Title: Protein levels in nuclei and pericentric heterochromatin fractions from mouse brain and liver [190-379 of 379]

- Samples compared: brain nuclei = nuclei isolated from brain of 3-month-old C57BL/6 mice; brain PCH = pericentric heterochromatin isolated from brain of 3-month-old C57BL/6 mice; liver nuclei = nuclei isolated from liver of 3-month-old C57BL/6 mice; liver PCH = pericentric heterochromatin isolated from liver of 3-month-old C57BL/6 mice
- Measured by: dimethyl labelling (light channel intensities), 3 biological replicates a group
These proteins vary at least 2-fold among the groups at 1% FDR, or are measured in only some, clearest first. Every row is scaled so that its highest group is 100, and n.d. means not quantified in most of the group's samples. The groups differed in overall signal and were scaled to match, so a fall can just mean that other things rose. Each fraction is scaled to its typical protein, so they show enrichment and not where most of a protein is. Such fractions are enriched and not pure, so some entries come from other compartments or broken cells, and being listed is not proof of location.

Symbol	Protein name	brain nuclei	brain PCH	liver nuclei	liver PCH
Fkbp8	Peptidyl-prolyl cis-trans isomerase FKBP8	14	100	9	8
Srsf3	Serine/arginine-rich splicing factor 3	66	10	100	65
Dctn2	Dynactin subunit 2	100	43	41	7
Eif4a1	Eukaryotic initiation factor 4A-I	53	11	100	6
Dkc1	H/ACA ribonucleoprotein complex subunit DKC1	7	13	38	100
Ccar1	Cell division cycle and apoptosis regulator protein 1	45	9	100	24
Aldh3a2	Aldehyde dehydrogenase family 3 member A2	11	9	100	93
Cct6a	T-complex protein 1 subunit zeta	99	19	100	4
Prpf40a	Pre-mRNA-processing factor 40 homolog A	16	9	49	100
Ddx39b	Spliceosome RNA helicase Ddx39b	71	13	100	21
Ints6	Integrator complex subunit 6	7	38	50	100
Kpna3	Importin subunit alpha-4	100	15	75	11
Dnajb11	DnaJ homolog subfamily B member 11	100	83	26	9
Bmal1	Basic helix-loop-helix ARNT-like protein 1	4	35	11	100
Rcc1	Regulator of chromosome condensation	5	33	4	100
Suz12	Polycomb protein Suz12	8	27	39	100
Gpatch1	G patch domain-containing protein 1	10	8	67	100
Txnl4a	Thioredoxin-like protein 4A	79	8	100	14
Zcchc8	Zinc finger CCHC domain-containing protein 8	100	5	84	29
Mtdh	Protein LYRIC	24	100	6	9
Nxt2	NTF2-related export protein 2	3	52	18	100
Dmap1	DNA methyltransferase 1-associated protein 1	5	100	5	55
Mta3	Metastasis-associated protein MTA3	65	100	13	10
Srrm1	Serine/arginine repetitive matrix protein 1	35	11	54	100
Srcap	Snf2-related CREBBP activator protein	100	83	5	29
Hnrnpf	Heterogeneous nuclear ribonucleoprotein F	28	13	100	53
Smarca2	SWI/SNF-related matrix-associated actin-dependent regulator of chromatin subfamily A member 2	13	100	9	45
Kpna4	Importin subunit alpha-3	100	22	75	11
Sumo2	Small ubiquitin-related modifier 2	100	7	78	24
Lrrc59	Leucine-rich repeat-containing protein 59	7	100	34	47
Mogs	Mannosyl-oligosaccharide glucosidase	9	100	12	78
Tf	Serotransferrin	5	16	100	12
Prpf31	U4/U6 small nuclear ribonucleoprotein Prp31	64	12	100	49
Brd8	Bromodomain-containing protein 8	100	52	35	8
Uqcrc1	Cytochrome b-c1 complex subunit 1, mitochondrial	100	51	21	7
Nhp2	H/ACA ribonucleoprotein complex subunit 2	10	10	33	100
Rplp2	Large ribosomal subunit protein P2	100	32	43	10
Champ1	Chromosome alignment-maintaining phosphoprotein 1	38	100	10	10
Ppib	Peptidyl-prolyl cis-trans isomerase B	17	11	65	100
Nvl	Nuclear valosin-containing protein-like	5	73	83	100
Wtap	Pre-mRNA-splicing regulator WTAP	100	10	24	8
Vdac3	Non-selective voltage-gated ion channel VDAC3	72	100	20	12
Ep400	E1A-binding protein p400	25	100	7	63
Ncor2	Nuclear receptor corepressor 2	55	100	15	8
Srpra	Signal recognition particle receptor subunit alpha	5	100	31	70
Mbd3	Methyl-CpG-binding domain protein 3	100	68	25	9
Tardbp	TAR DNA-binding protein 43	100	26	78	14
Hdgf	Hepatoma-derived growth factor	23	8	78	100
Nat10	RNA cytidine acetyltransferase	13	12	37	100
Ergic1	Endoplasmic reticulum-Golgi intermediate compartment protein 1	17	100	5	16
Gtf2i	General transcription factor II-I	82	100	12	23
Rprd1b	Regulation of nuclear pre-mRNA domain-containing protein 1B	55	22	100	15
Khsrp	Far upstream element-binding protein 2	28	9	100	28
Uqcrfs1	Cytochrome b-c1 complex subunit Rieske, mitochondrial	100	36	6	25
Fbl	rRNA 2'-O-methyltransferase fibrillarin	11	25	67	100
Gar1	H/ACA ribonucleoprotein complex subunit 1	8	9	83	100
Ddx41	Probable ATP-dependent RNA helicase DDX41	17	13	46	100
H2az2/H2az1	Histone H2A.V	9	44	15	100
Hsd17b4	Peroxisomal multifunctional enzyme type 2	49	7	100	47
Taf15	TAF15 RNA polymerase II, TATA box binding protein (TBP)-associated factor	25	15	100	100
Snx3	Sorting nexin-3	36	100	7	13
Rplp1	Large ribosomal subunit protein P1	100	25	62	12
Canx	Calnexin	79	47	100	10
Mtrex	Exosome RNA helicase MTR4	54	14	100	87
Cdk2ap1	Cyclin-dependent kinase 2-associated protein 1	69	100	7	10
Gm6793	Heterogeneous nuclear ribonucleoprotein A3	58	10	100	34
Upf1	Regulator of nonsense transcripts 1	100	42	26	10
Chd4	Chromodomain-helicase-DNA-binding protein 4	22	100	16	65
Ints12	Integrator complex subunit 12	57	7	96	100
Cdc40	Pre-mRNA-processing factor 17	30	11	43	100
Uqcrc2	Cytochrome b-c1 complex subunit 2, mitochondrial	100	40	34	14
Rbm25	RNA-binding protein 25	43	15	72	100
Rbm15	RNA-binding protein 15	14	35	49	100
Nop56	Nucleolar protein 56	11	16	31	100
Rrs1	Ribosome biogenesis regulatory protein homolog	6	10	16	100
Arid1a	AT-rich interactive domain-containing protein 1A	49	100	12	26
Nxf1	Nuclear RNA export factor 1	10	82	35	100
Pa2g4	Proliferation-associated protein 2G4	45	9	100	56
Dcaf7	DDB1- and CUL4-associated factor 7	44	100	12	11
Hnrnpk	Heterogeneous nuclear ribonucleoprotein K	100	21	95	24
Dhx8	ATP-dependent RNA helicase DHX8	8	14	23	100
U2af2	Splicing factor U2AF 65 kDa subunit	52	18	82	100
Khdrbs3	KH domain-containing, RNA-binding, signal transduction-associated protein 3	70	100	19	23
C1qbp	Complement component 1 Q subcomponent-binding protein, mitochondrial	100	11	77	19
Atp5po	ATP synthase peripheral stalk subunit OSCP, mitochondrial	100	24	55	7
Srp54	Signal recognition particle subunit SRP54	24	100	28	8
Hnrnph1	Heterogeneous nuclear ribonucleoprotein H	100	21	69	21
Gle1	mRNA export factor GLE1	11	77	23	100
Arid2	AT-rich interactive domain-containing protein 2	13	78	10	100
Cpsf6	Cleavage and polyadenylation specificity factor subunit 6	50	14	100	78
Nop58	Nucleolar protein 58	9	16	28	100
Sf3a2	Splicing factor 3A subunit 2	95	16	100	49
Dnajb1	DnaJ homolog subfamily B member 1	13	16	59	100
Terf2ip	Telomeric repeat-binding factor 2-interacting protein 1	77	100	11	21
Srsf10	Serine/arginine-rich splicing factor 10	100	16	89	76
Sf3a1	Splicing factor 3A subunit 1	64	18	100	54
Dido1	Death-inducer obliterator 1	28	100	56	10
Mbnl1	Muscleblind like splicing regulator 1	21	13	100	100
Pnkp	Bifunctional polynucleotide phosphatase/kinase	12	21	45	100
Rbm15b	Putative RNA-binding protein 15B	20	100	13	31
Cwc27	Spliceosome-associated protein CWC27 homolog	40	14	100	95
Hsd17b10	3-hydroxyacyl-CoA dehydrogenase type-2	32	9	100	30
Pfn1	Profilin-1	25	11	100	12
Nop10	H/ACA ribonucleoprotein complex subunit 3	17	27	70	100
Tmpo	Lamina-associated polypeptide 2, isoforms alpha/zeta	20	100	17	20
Cactin	Splicing factor Cactin	11	13	36	100
Ube2i	SUMO-conjugating enzyme UBC9	100	89	45	17
Sec63	Translocation protein SEC63 homolog	10	64	77	100
Med17	Mediator of RNA polymerase II transcription subunit 17	18	80	28	100
Prpf6	Pre-mRNA-processing factor 6	15	23	28	100
Arglu1	Arginine and glutamate-rich protein 1	15	28	33	100
Surf6	Surfeit locus protein 6	50	13	53	100
Rprd1a	Regulation of nuclear pre-mRNA domain-containing protein 1A	100	92	48	19
Adnp	Activity-dependent neuroprotector homeobox protein	29	100	16	25
Mybbp1a	Myb-binding protein 1A	12	19	59	100
Slc25a4	ADP/ATP translocase 1	100	65	19	12
Paxbp1	PAX3- and PAX7-binding protein 1	15	23	28	100
Cox6a1	Cytochrome c oxidase subunit 6A1, mitochondrial	92	100	28	15
Trim28	Transcription intermediary factor 1-beta	55	100	19	26
Sap18	Histone deacetylase complex subunit SAP18	39	14	27	100
Eef1a1	Elongation factor 1-alpha 1	40	15	100	12
Hnrnpa2b1	Heterogeneous nuclear ribonucleoproteins A2/B1	81	20	100	31
Mcm3ap	Germinal-center associated nuclear protein	13	100	57	98
Alyref	THO complex subunit 4	22	74	48	100
Ik	Protein Red	18	23	24	100
Rbm7	RNA-binding protein 7	62	14	100	35
Rsrc2	Arginine/serine-rich coiled-coil protein 2	98	17	95	100
Puf60	Poly(U)-binding-splicing factor PUF60	88	20	100	53
Thrap3	Thyroid hormone receptor-associated protein 3	28	22	50	100
Ndufs1	NADH-ubiquinone oxidoreductase 75 kDa subunit, mitochondrial	93	100	42	16
Gtf3c4	General transcription factor 3C polypeptide 4	41	59	17	100
Gtf2h2	General transcription factor IIH subunit 2	15	57	16	100
Nkap	NF-kappa-B-activating protein	21	15	42	100
Ncbp1	Nuclear cap-binding protein subunit 1	100	16	70	35
Cbx5	Chromobox protein homolog 5	45	100	13	14
Elavl1	ELAV-like protein 1	90	58	100	26
Kdm1b	Lysine-specific histone demethylase 1B	17	60	40	100
Celf1	CUGBP Elav-like family member 1	70	39	100	20
Mta1	Metastasis associated 1	82	100	29	21
Dpf2	Zinc finger protein ubi-d4	24	87	19	100
Htatsf1	17S U2 SnRNP complex component HTATSF1	89	50	100	20
Nup54	Nuclear pore complex protein Nup54	29	100	27	85
Hnrnph2	Heterogeneous nuclear ribonucleoprotein H2	100	33	62	20
U2surp	U2 snRNP-associated SURP motif-containing protein	22	25	49	100
Ddrgk1	DDRGK domain-containing protein 1	40	100	27	18
Ylpm1	YLP motif-containing protein 1	55	100	27	22
Cox5a	Cytochrome c oxidase subunit 5A, mitochondrial	83	100	26	22
Rpn2	Dolichyl-diphosphooligosaccharide--protein glycosyltransferase subunit 2	22	100	23	66
Ddx23	Probable ATP-dependent RNA helicase DDX23	24	35	37	100
Tfip11	Tuftelin-interacting protein 11	17	33	32	100
Rnf20	E3 ubiquitin-protein ligase BRE1A	100	67	43	19
Eif4a3	Eukaryotic initiation factor 4A-III	41	24	59	100
Srsf11	Serine and arginine-rich splicing factor 11	64	23	100	90
Phf3	PHD finger protein 3	23	86	67	100
Safb2	Scaffold attachment factor B2	25	33	62	100
Nup93	Nuclear pore complex protein Nup93	31	93	26	100
Fubp1	Far upstream element-binding protein 1	100	42	98	20
Thoc3	THO complex subunit 3	21	48	56	100
Ncbp3	Nuclear cap-binding protein subunit 3	39	22	95	100
Vdac1	Non-selective voltage-gated ion channel VDAC1	80	100	26	31
Sf3b2	Splicing factor 3B subunit 2	38	26	72	100
Ssr1	Translocon-associated protein subunit alpha	23	100	25	93
Rpn1	Dolichyl-diphosphooligosaccharide--protein glycosyltransferase subunit 1	30	100	29	54
Rpsa	Small ribosomal subunit protein uS2	67	100	81	24
Dynll2	Dynein light chain 2, cytoplasmic	100	54	34	27
Api5	Apoptosis inhibitor 5	26	26	100	39
Med1	Mediator of RNA polymerase II transcription subunit 1	23	93	49	100
Nup58	Nucleoporin p58/p45	40	100	23	89
Srek1	Splicing regulatory glutamine/lysine-rich protein 1	39	27	59	100
Ddost	Dolichyl-diphosphooligosaccharide--protein glycosyltransferase 48 kDa subunit	24	100	28	65
Cox5b	Cytochrome c oxidase subunit 5B, mitochondrial	100	91	47	25
Zc3h14	Zinc finger CCCH domain-containing protein 14	93	25	100	76
Ddx46	Probable ATP-dependent RNA helicase DDX46	56	25	100	88
Rbm8a	RNA-binding protein 8A	48	27	59	100
Rbm10	RNA-binding protein 10	64	26	100	100
Cox4i1	Cytochrome c oxidase subunit 4 isoform 1, mitochondrial	91	100	31	31
Rbm39	RNA-binding protein 39	33	47	49	100
Rbmx	RNA-binding motif protein, X chromosome	54	100	33	32
Ilf2	Interleukin enhancer-binding factor 2	100	91	35	31
Tcerg1	Transcription elongation regulator 1	33	44	50	100
Ilf3	Interleukin enhancer-binding factor 3	77	100	32	40
Snrpa1	U2 small nuclear ribonucleoprotein A'	34	46	61	100
Khdrbs1	KH domain-containing, RNA-binding, signal transduction-associated protein 1	49	100	35	55
Eftud2	116 kDa U5 small nuclear ribonucleoprotein component	40	34	47	100
Hspa8	Heat shock cognate 71 kDa protein	92	39	100	60
Sf3b3	Splicing factor 3B subunit 3	41	39	73	100
U2af1	Splicing factor U2AF 35 kDa subunit	74	37	91	100
Cdc5l	Cell division cycle 5-like protein	42	46	66	100
Sfpq	Splicing factor, proline- and glutamine-rich	46	82	46	100
Nono	Non-POU domain-containing octamer-binding protein	49	94	49	100